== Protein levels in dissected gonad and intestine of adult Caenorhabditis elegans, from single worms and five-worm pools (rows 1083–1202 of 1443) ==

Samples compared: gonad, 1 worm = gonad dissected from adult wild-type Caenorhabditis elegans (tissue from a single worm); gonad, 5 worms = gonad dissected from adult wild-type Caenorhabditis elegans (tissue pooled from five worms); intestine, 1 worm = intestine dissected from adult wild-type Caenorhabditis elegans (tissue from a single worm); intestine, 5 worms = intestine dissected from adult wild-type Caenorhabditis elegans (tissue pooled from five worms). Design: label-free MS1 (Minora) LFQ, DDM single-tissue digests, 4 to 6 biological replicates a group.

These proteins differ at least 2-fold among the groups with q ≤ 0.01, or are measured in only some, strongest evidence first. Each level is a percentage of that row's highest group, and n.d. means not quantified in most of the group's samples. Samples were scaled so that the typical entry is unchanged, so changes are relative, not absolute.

Y75B8A.31, FAM172 family protein homolog Y75B8A.31 [Q9XW78]; gonad, 1 worm = 22, gonad, 5 worms = 100, intestine, 1 worm = n.d., intestine, 5 worms = n.d.
larp-1, La-related protein 1 [D5MCN2]; gonad, 1 worm = 100, gonad, 5 worms = 87, intestine, 1 worm = 40, intestine, 5 worms = 60
mbf-1, HTH cro/C1-type domain-containing protein [Q9XTV4]; gonad, 1 worm = 99, gonad, 5 worms = 100, intestine, 1 worm = 36, intestine, 5 worms = 69
CELE_F37C12.3, Acyl carrier protein [Q20122]; gonad, 1 worm = 36, gonad, 5 worms = 40, intestine, 1 worm = 63, intestine, 5 worms = 100
mrpl-4, Mitochondrial Ribosomal Protein, Large [O17005]; gonad, 1 worm = 100, gonad, 5 worms = 98, intestine, 1 worm = 23, intestine, 5 worms = 74
ilys-5, lysozyme [Q19698]; gonad, 1 worm = 31, gonad, 5 worms = 40, intestine, 1 worm = 58, intestine, 5 worms = 100
chch-3, MICOS complex subunit MIC19 [Q21551]; gonad, 1 worm = 35, gonad, 5 worms = 53, intestine, 1 worm = 78, intestine, 5 worms = 100
eif-3.H, Eukaryotic translation initiation factor 3 subunit H [O01974]; gonad, 1 worm = 100, gonad, 5 worms = 83, intestine, 1 worm = 39, intestine, 5 worms = 55
F58F12.1, ATP synthase subunit delta, mitochondrial [Q09544]; gonad, 1 worm = 44, gonad, 5 worms = 42, intestine, 1 worm = 91, intestine, 5 worms = 100
grld-1, Glutamate Receptor Level Decreased [H2KYB8]; gonad, 1 worm = n.d., gonad, 5 worms = 24, intestine, 1 worm = n.d., intestine, 5 worms = 100
CELE_Y51H1A.3, NADH dehydrogenase [ubiquinone] 1 beta subcomplex subunit 8, mitochondrial [Q9XWJ5]; gonad, 1 worm = 33, gonad, 5 worms = 40, intestine, 1 worm = 70, intestine, 5 worms = 100
spcs-1, Signal peptidase complex subunit 1 [O44953]; gonad, 1 worm = n.d., gonad, 5 worms = 29, intestine, 1 worm = 47, intestine, 5 worms = 100
eif-2bdelta, Eukaryotic Initiation Factor [G5EFF9]; gonad, 1 worm = 65, gonad, 5 worms = 100, intestine, 1 worm = n.d., intestine, 5 worms = 26
nduf-11, NADH Ubiquinone oxidoreductase Fe-S protein [Q17512]; gonad, 1 worm = 38, gonad, 5 worms = 37, intestine, 1 worm = 82, intestine, 5 worms = 100
hpo-35, PB1 domain-containing protein [Q93726]; gonad, 1 worm = 31, gonad, 5 worms = 100, intestine, 1 worm = n.d., intestine, 5 worms = n.d.
pars-1, proline--tRNA ligase [Q22620]; gonad, 1 worm = 100, gonad, 5 worms = 98, intestine, 1 worm = 42, intestine, 5 worms = 47
mrpl-55, Mitochondrial Ribosomal Protein, Large [Q9TYJ8]; gonad, 1 worm = 46, gonad, 5 worms = 100, intestine, 1 worm = 25, intestine, 5 worms = 96
cyp-35a2, CYtochrome P450 family [O02628]; gonad, 1 worm = n.d., gonad, 5 worms = n.d., intestine, 1 worm = 37, intestine, 5 worms = 100
gcn-1, TOG domain-containing protein [B3CJ34]; gonad, 1 worm = 93, gonad, 5 worms = 100, intestine, 1 worm = 44, intestine, 5 worms = 59
swsn-1, SANT domain-containing protein [H8ESF3]; gonad, 1 worm = 37, gonad, 5 worms = 100, intestine, 1 worm = 24, intestine, 5 worms = 96
dad-1, Dolichyl-diphosphooligosaccharide--protein glycosyltransferase subunit dad-1 [P52872]; gonad, 1 worm = 40, gonad, 5 worms = 37, intestine, 1 worm = 100, intestine, 5 worms = 92
T09A5.5, Uncharacterized protein T09A5.5 [P45965]; gonad, 1 worm = 90, gonad, 5 worms = 100, intestine, 1 worm = 27, intestine, 5 worms = 93
lea-1, Plant Late Embryo Abundant (LEA) related [H2FLL1]; gonad, 1 worm = 88, gonad, 5 worms = 100, intestine, 1 worm = 27, intestine, 5 worms = 28
C34B2.8, NADH dehydrogenase [ubiquinone] 1 alpha subcomplex subunit 13 [O44955]; gonad, 1 worm = 40, gonad, 5 worms = 44, intestine, 1 worm = 80, intestine, 5 worms = 100
mrps-9, Small ribosomal subunit protein uS9m [P34388]; gonad, 1 worm = 100, gonad, 5 worms = 97, intestine, 1 worm = 33, intestine, 5 worms = 91
CELE_T21C9.6, Phosphoenolpyruvate synthase [Q22649]; gonad, 1 worm = n.d., gonad, 5 worms = n.d., intestine, 1 worm = 27, intestine, 5 worms = 100
mma-1, Leucine-rich PPR motif-containing protein, mitochondrial [Q17974]; gonad, 1 worm = 81, gonad, 5 worms = 95, intestine, 1 worm = 32, intestine, 5 worms = 100
sago-1, Piwi-like protein [A0A0T7CIX3]; gonad, 1 worm = n.d., gonad, 5 worms = n.d., intestine, 1 worm = 33, intestine, 5 worms = 100
C18E9.4, NADH dehydrogenase [ubiquinone] 1 beta subcomplex subunit 3 [Q18095]; gonad, 1 worm = 37, gonad, 5 worms = 36, intestine, 1 worm = 72, intestine, 5 worms = 100
CELE_F44E5.1, ATP synthase subunit e, mitochondrial [Q9XU97]; gonad, 1 worm = 34, gonad, 5 worms = 41, intestine, 1 worm = 79, intestine, 5 worms = 100
gtl-1, GTL-1 [G5ECM4]; gonad, 1 worm = n.d., gonad, 5 worms = n.d., intestine, 1 worm = 24, intestine, 5 worms = 100
pgp-6, p-GlycoProtein related [Q22656]; gonad, 1 worm = n.d., gonad, 5 worms = n.d., intestine, 1 worm = 26, intestine, 5 worms = 100
nuo-5, NADH-ubiquinone oxidoreductase 75 kDa subunit, mitochondrial [Q9N4Y8]; gonad, 1 worm = 41, gonad, 5 worms = 40, intestine, 1 worm = 79, intestine, 5 worms = 100
sec-24.1, Yeast SEC homolog [Q19371]; gonad, 1 worm = 24, gonad, 5 worms = 48, intestine, 1 worm = 91, intestine, 5 worms = 100
rpb-8, Probable DNA-directed RNA polymerases I, II, and III subunit RPABC3 [Q19826]; gonad, 1 worm = 100, gonad, 5 worms = 73, intestine, 1 worm = 35, intestine, 5 worms = 39
ftn-2, Ferritin [Q9TYS3]; gonad, 1 worm = n.d., gonad, 5 worms = n.d., intestine, 1 worm = 37, intestine, 5 worms = 100
ndub-7, NADH dehydrogenase [ubiquinone] 1 beta subcomplex subunit 7 [P90789]; gonad, 1 worm = 33, gonad, 5 worms = 36, intestine, 1 worm = 75, intestine, 5 worms = 100
eif-2Bgamma, Translation initiation factor eIF2B subunit gamma [P80361]; gonad, 1 worm = 29, gonad, 5 worms = 100, intestine, 1 worm = n.d., intestine, 5 worms = 27
snr-7, Probable small nuclear ribonucleoprotein G [Q9N4G9]; gonad, 1 worm = 100, gonad, 5 worms = 92, intestine, 1 worm = 37, intestine, 5 worms = 49
golg-4, GRIP domain-containing protein [A0A3P6PCP8]; gonad, 1 worm = n.d., gonad, 5 worms = n.d., intestine, 1 worm = 25, intestine, 5 worms = 100
ZK1098.4, Translation initiation factor eIF2B subunit alpha [P34604]; gonad, 1 worm = 39, gonad, 5 worms = 100, intestine, 1 worm = 25, intestine, 5 worms = 66
ucr-11, Ubiquinol-Cytochrome c oxidoReductase complex [Q8MXI1]; gonad, 1 worm = 38, gonad, 5 worms = 32, intestine, 1 worm = 100, intestine, 5 worms = 98
egl-45, Eukaryotic translation initiation factor 3 subunit A [P34339]; gonad, 1 worm = 100, gonad, 5 worms = 90, intestine, 1 worm = 46, intestine, 5 worms = 54
nduv-2, Probable NADH dehydrogenase [ubiquinone] flavoprotein 2, mitochondrial [Q20719]; gonad, 1 worm = 44, gonad, 5 worms = 42, intestine, 1 worm = 80, intestine, 5 worms = 100
ugt-16, UDP-glucuronosyltransferase [G5EGK7]; gonad, 1 worm = n.d., gonad, 5 worms = n.d., intestine, 1 worm = 24, intestine, 5 worms = 100
arl-8, ADP-ribosylation factor-like protein 8B [G5EDC6]; gonad, 1 worm = 35, gonad, 5 worms = 48, intestine, 1 worm = 99, intestine, 5 worms = 100
eif-3.G, Eukaryotic translation initiation factor 3 subunit G [Q19706]; gonad, 1 worm = 100, gonad, 5 worms = 96, intestine, 1 worm = 45, intestine, 5 worms = 50
stdh-1, Putative steroid dehydrogenase 1 [Q17703]; gonad, 1 worm = n.d., gonad, 5 worms = n.d., intestine, 1 worm = 26, intestine, 5 worms = 100
CELE_ZC477.3, Coiled-coil domain-containing protein 51 [H2KZ70]; gonad, 1 worm = n.d., gonad, 5 worms = 25, intestine, 1 worm = 42, intestine, 5 worms = 100
C29E4.12, Protein FMC1 homolog [Q8MNU8]; gonad, 1 worm = 82, gonad, 5 worms = 100, intestine, 1 worm = 25, intestine, 5 worms = 47
vdac-1, Probable voltage-dependent anion-selective channel [Q21752]; gonad, 1 worm = 45, gonad, 5 worms = 36, intestine, 1 worm = 86, intestine, 5 worms = 100
abcf-1, ABC transporter, class F [Q19554]; gonad, 1 worm = 94, gonad, 5 worms = 100, intestine, 1 worm = 43, intestine, 5 worms = 71
acdh-13, Acyl CoA DeHydrogenase [H2KYN3]; gonad, 1 worm = 83, gonad, 5 worms = 100, intestine, 1 worm = 28, intestine, 5 worms = 77
marb-1, Isochorismatase domain-containing protein [Q20062]; gonad, 1 worm = 28, gonad, 5 worms = 30, intestine, 1 worm = 100, intestine, 5 worms = 93
rpn-3, 26S proteasome non-ATPase regulatory subunit 3 [Q04908]; gonad, 1 worm = 100, gonad, 5 worms = 95, intestine, 1 worm = 48, intestine, 5 worms = 51
pab-1, Polyadenylate-binding protein [Q9U302]; gonad, 1 worm = 94, gonad, 5 worms = 100, intestine, 1 worm = 44, intestine, 5 worms = 62
cpr-6, Cathepsin B-like cysteine proteinase 6 [P43510]; gonad, 1 worm = 31, gonad, 5 worms = 35, intestine, 1 worm = 100, intestine, 5 worms = 79
eif-3.L, Eukaryotic translation initiation factor 3 subunit L [Q95QW0]; gonad, 1 worm = 100, gonad, 5 worms = 92, intestine, 1 worm = 47, intestine, 5 worms = 47
vit-4, Vitellogenin-4 [P18947]; gonad, 1 worm = 38, gonad, 5 worms = 48, intestine, 1 worm = 75, intestine, 5 worms = 100
mtrr-1, Methionine synthase reductase [Q17574]; gonad, 1 worm = 26, gonad, 5 worms = 29, intestine, 1 worm = 100, intestine, 5 worms = 33
mag-1, Protein mago nashi homolog [P49029]; gonad, 1 worm = 100, gonad, 5 worms = 96, intestine, 1 worm = 43, intestine, 5 worms = 46
cid-1, RNA uridylyltransferase [Q09409]; gonad, 1 worm = 53, gonad, 5 worms = 100, intestine, 1 worm = n.d., intestine, 5 worms = 39
odr-8, Ufm1-specific protease [Q94218]; gonad, 1 worm = 28, gonad, 5 worms = 54, intestine, 1 worm = 43, intestine, 5 worms = 100
K12H4.5, Uncharacterized protein K12H4.5 [P34526]; gonad, 1 worm = 34, gonad, 5 worms = 37, intestine, 1 worm = 54, intestine, 5 worms = 100
rfc-3, RFC (DNA replication factor) family [Q18547]; gonad, 1 worm = 31, gonad, 5 worms = 100, intestine, 1 worm = n.d., intestine, 5 worms = n.d.
atp-4, ATP synthase-coupling factor 6, mitochondrial [O16517]; gonad, 1 worm = 43, gonad, 5 worms = 44, intestine, 1 worm = 92, intestine, 5 worms = 100
lsm-3, U6 snRNA-associated Sm-like protein LSm3 [Q9U1W8]; gonad, 1 worm = 100, gonad, 5 worms = 81, intestine, 1 worm = 36, intestine, 5 worms = 37
eif-2bbeta, Eukaryotic Initiation Factor [Q9XWD5]; gonad, 1 worm = 61, gonad, 5 worms = 100, intestine, 1 worm = 32, intestine, 5 worms = 28
lpd-8, NFU1 iron-sulfur cluster scaffold homolog, mitochondrial [Q21915]; gonad, 1 worm = 27, gonad, 5 worms = 67, intestine, 1 worm = 81, intestine, 5 worms = 100
CELE_Y54F10AM.5, NADH dehydrogenase [ubiquinone] 1 alpha subcomplex subunit 8 [Q9BL03]; gonad, 1 worm = 41, gonad, 5 worms = 43, intestine, 1 worm = 91, intestine, 5 worms = 100
CELE_Y47G6A.22, DeHydrogenases, Short chain [Q8MXS8]; gonad, 1 worm = 59, gonad, 5 worms = 40, intestine, 1 worm = 100, intestine, 5 worms = 95
cif-1, COP9/Signalosome and eIF3 complex-shared subunit 1 [Q94261]; gonad, 1 worm = 96, gonad, 5 worms = 100, intestine, 1 worm = 48, intestine, 5 worms = 48
pas-7, Proteasome subunit alpha type-3 [Q09583]; gonad, 1 worm = 86, gonad, 5 worms = 100, intestine, 1 worm = 56, intestine, 5 worms = 46
nova-1, KH domain-containing protein [A0A4V0ILI5]; gonad, 1 worm = 98, gonad, 5 worms = 100, intestine, 1 worm = 41, intestine, 5 worms = 48
cox-4, Cytochrome c oxidase subunit 4 [Q9U329]; gonad, 1 worm = 44, gonad, 5 worms = 40, intestine, 1 worm = 100, intestine, 5 worms = 97
fipp-1, Pre-mRNA 3'-end-processing factor FIP1 [A0A164D3G3]; gonad, 1 worm = 91, gonad, 5 worms = 100, intestine, 1 worm = n.d., intestine, 5 worms = 28
vit-5, Vitellogenin-5 [P06125]; gonad, 1 worm = 38, gonad, 5 worms = 49, intestine, 1 worm = 91, intestine, 5 worms = 100
CELE_F45H10.2, Cytochrome b-c1 complex subunit 8 [O45525]; gonad, 1 worm = 36, gonad, 5 worms = 33, intestine, 1 worm = 63, intestine, 5 worms = 100
CELE_F45F2.10, ANK_REP_REGION domain-containing protein [Q22974]; gonad, 1 worm = 31, gonad, 5 worms = 100, intestine, 1 worm = n.d., intestine, 5 worms = n.d.
cpg-1, Chondroitin proteoglycan 1 [Q17802]; gonad, 1 worm = 74, gonad, 5 worms = 100, intestine, 1 worm = 34, intestine, 5 worms = 31
zyg-9, Zygote defective protein 9 [G5EEM5]; gonad, 1 worm = 39, gonad, 5 worms = 100, intestine, 1 worm = n.d., intestine, 5 worms = 28
CELE_T15B7.1, Fibrinogen C-terminal domain-containing protein [Q5ZR75]; gonad, 1 worm = n.d., gonad, 5 worms = n.d., intestine, 1 worm = 100, intestine, 5 worms = 25
ani-1, Anillin-like protein 1 [Q9XTT4]; gonad, 1 worm = 31, gonad, 5 worms = 100, intestine, 1 worm = n.d., intestine, 5 worms = n.d.
rpl-23A.2, Large ribosomal subunit protein uL23B [Q20647]; gonad, 1 worm = 95, gonad, 5 worms = 100, intestine, 1 worm = 44, intestine, 5 worms = 67
alg-2, Protein argonaute [O16720]; gonad, 1 worm = n.d., gonad, 5 worms = 30, intestine, 1 worm = 88, intestine, 5 worms = 100
fmo-4, Flavin-containing monooxygenase [G5EDG8]; gonad, 1 worm = 31, gonad, 5 worms = 100, intestine, 1 worm = n.d., intestine, 5 worms = n.d.
tmed-4, GOLD domain-containing protein [Q9U1Z4]; gonad, 1 worm = 37, gonad, 5 worms = 36, intestine, 1 worm = 91, intestine, 5 worms = 100
nduf-9, NmrA domain-containing protein [Q9N3H3]; gonad, 1 worm = 46, gonad, 5 worms = 42, intestine, 1 worm = 93, intestine, 5 worms = 100
tpp-2, Tripeptidyl-peptidase 2 [Q09541]; gonad, 1 worm = 43, gonad, 5 worms = 46, intestine, 1 worm = 100, intestine, 5 worms = 89
ahsa-1, Aha1_N domain-containing protein [Q93168]; gonad, 1 worm = 96, gonad, 5 worms = 100, intestine, 1 worm = 40, intestine, 5 worms = 29
CELE_T12G3.4, Adipocyte plasma membrane-associated protein [Q22437]; gonad, 1 worm = 36, gonad, 5 worms = 100, intestine, 1 worm = n.d., intestine, 5 worms = n.d.
hsp-90, Heat shock protein 90 [Q18688]; gonad, 1 worm = 100, gonad, 5 worms = 97, intestine, 1 worm = 43, intestine, 5 worms = 41
msh-2, DNA_MISMATCH_REPAIR_2 domain-containing protein [Q9TXR4]; gonad, 1 worm = 27, gonad, 5 worms = 100, intestine, 1 worm = n.d., intestine, 5 worms = n.d.
prp-3, Yeast PRP (Splicing factor) related [Q21486]; gonad, 1 worm = 38, gonad, 5 worms = 100, intestine, 1 worm = n.d., intestine, 5 worms = n.d.
dlc-1, Dynein light chain 1, cytoplasmic [Q22799]; gonad, 1 worm = 100, gonad, 5 worms = 92, intestine, 1 worm = 51, intestine, 5 worms = 43
rpn-9, 26S proteasome non-ATPase regulatory subunit 13 [Q22253]; gonad, 1 worm = 100, gonad, 5 worms = 90, intestine, 1 worm = 48, intestine, 5 worms = 57
top-1, DNA topoisomerase 1 [O17966]; gonad, 1 worm = 74, gonad, 5 worms = 100, intestine, 1 worm = n.d., intestine, 5 worms = 34
CELE_H05C05.1, RRM domain-containing protein [H2L0A8]; gonad, 1 worm = 42, gonad, 5 worms = 100, intestine, 1 worm = n.d., intestine, 5 worms = 31
pbs-4, Proteasome subunit beta type-2 [P91477]; gonad, 1 worm = 100, gonad, 5 worms = 83, intestine, 1 worm = 46, intestine, 5 worms = 49
ttr-24, TransThyretin-Related family domain [Q9XXR4]; gonad, 1 worm = 34, gonad, 5 worms = 65, intestine, 1 worm = 92, intestine, 5 worms = 100
plst-1, PLaSTin (Actin bundling protein) homolog [U4PMA7]; gonad, 1 worm = 36, gonad, 5 worms = 65, intestine, 1 worm = 100, intestine, 5 worms = 68
dld-1, Dihydrolipoyl dehydrogenase, mitochondrial [O17953]; gonad, 1 worm = 47, gonad, 5 worms = 42, intestine, 1 worm = 75, intestine, 5 worms = 100
vit-3, Vitellogenin-3 [Q9N4J2]; gonad, 1 worm = 40, gonad, 5 worms = 46, intestine, 1 worm = 71, intestine, 5 worms = 100
C09B8.4, Transmembrane protein 53 [Q17846]; gonad, 1 worm = n.d., gonad, 5 worms = n.d., intestine, 1 worm = 37, intestine, 5 worms = 100
CELE_W04B5.3, Galectin domain-containing protein [H2KZL0]; gonad, 1 worm = n.d., gonad, 5 worms = n.d., intestine, 1 worm = 100, intestine, 5 worms = 32
snx-3, PX domain-containing protein [Q9XW41]; gonad, 1 worm = 100, gonad, 5 worms = 90, intestine, 1 worm = 40, intestine, 5 worms = 71
sup-36, SUPpressor [Q94207]; gonad, 1 worm = 80, gonad, 5 worms = 100, intestine, 1 worm = n.d., intestine, 5 worms = 34
npp-14, Nuclear pore complex protein 14 [Q17602]; gonad, 1 worm = 41, gonad, 5 worms = 100, intestine, 1 worm = n.d., intestine, 5 worms = n.d.
rsp-4, Probable splicing factor, arginine/serine-rich 4 [Q09511]; gonad, 1 worm = 100, gonad, 5 worms = 95, intestine, 1 worm = 43, intestine, 5 worms = 34
rpt-4, Probable 26S proteasome regulatory subunit 10B [O17071]; gonad, 1 worm = 96, gonad, 5 worms = 100, intestine, 1 worm = 48, intestine, 5 worms = 52
let-60, Ras protein let-60 [P22981]; gonad, 1 worm = 32, gonad, 5 worms = 67, intestine, 1 worm = 76, intestine, 5 worms = 100
CELE_Y69A2AR.18, ATP synthase subunit gamma [Q95XJ0]; gonad, 1 worm = 46, gonad, 5 worms = 44, intestine, 1 worm = 100, intestine, 5 worms = 95
rsp-3, Probable splicing factor, arginine/serine-rich 3 [Q9NEW6]; gonad, 1 worm = 94, gonad, 5 worms = 100, intestine, 1 worm = 41, intestine, 5 worms = 55
copd-1, Probable coatomer subunit delta [Q09236]; gonad, 1 worm = 40, gonad, 5 worms = 44, intestine, 1 worm = 100, intestine, 5 worms = 84
pfut-1, GDP-fucose protein O-fucosyltransferase 1 [Q18014]; gonad, 1 worm = n.d., gonad, 5 worms = n.d., intestine, 1 worm = 39, intestine, 5 worms = 100
fum-1, Probable fumarate hydratase, mitochondrial [O17214]; gonad, 1 worm = 46, gonad, 5 worms = 42, intestine, 1 worm = 100, intestine, 5 worms = 94
vit-2, Vitellogenin-2 [P05690]; gonad, 1 worm = 41, gonad, 5 worms = 49, intestine, 1 worm = 74, intestine, 5 worms = 100
letm-1, LETM1 (Leucine zipper, EF-hand, TransMembrane mitochondrial protein) homolog [Q9XVM0]; gonad, 1 worm = 36, gonad, 5 worms = 51, intestine, 1 worm = 76, intestine, 5 worms = 100
C28H8.3, Uncharacterized helicase C28H8.3 [Q09475]; gonad, 1 worm = 100, gonad, 5 worms = 77, intestine, 1 worm = 43, intestine, 5 worms = 48
rnp-4, RNA-binding protein rnp-4 [Q21832]; gonad, 1 worm = 100, gonad, 5 worms = 92, intestine, 1 worm = 50, intestine, 5 worms = 46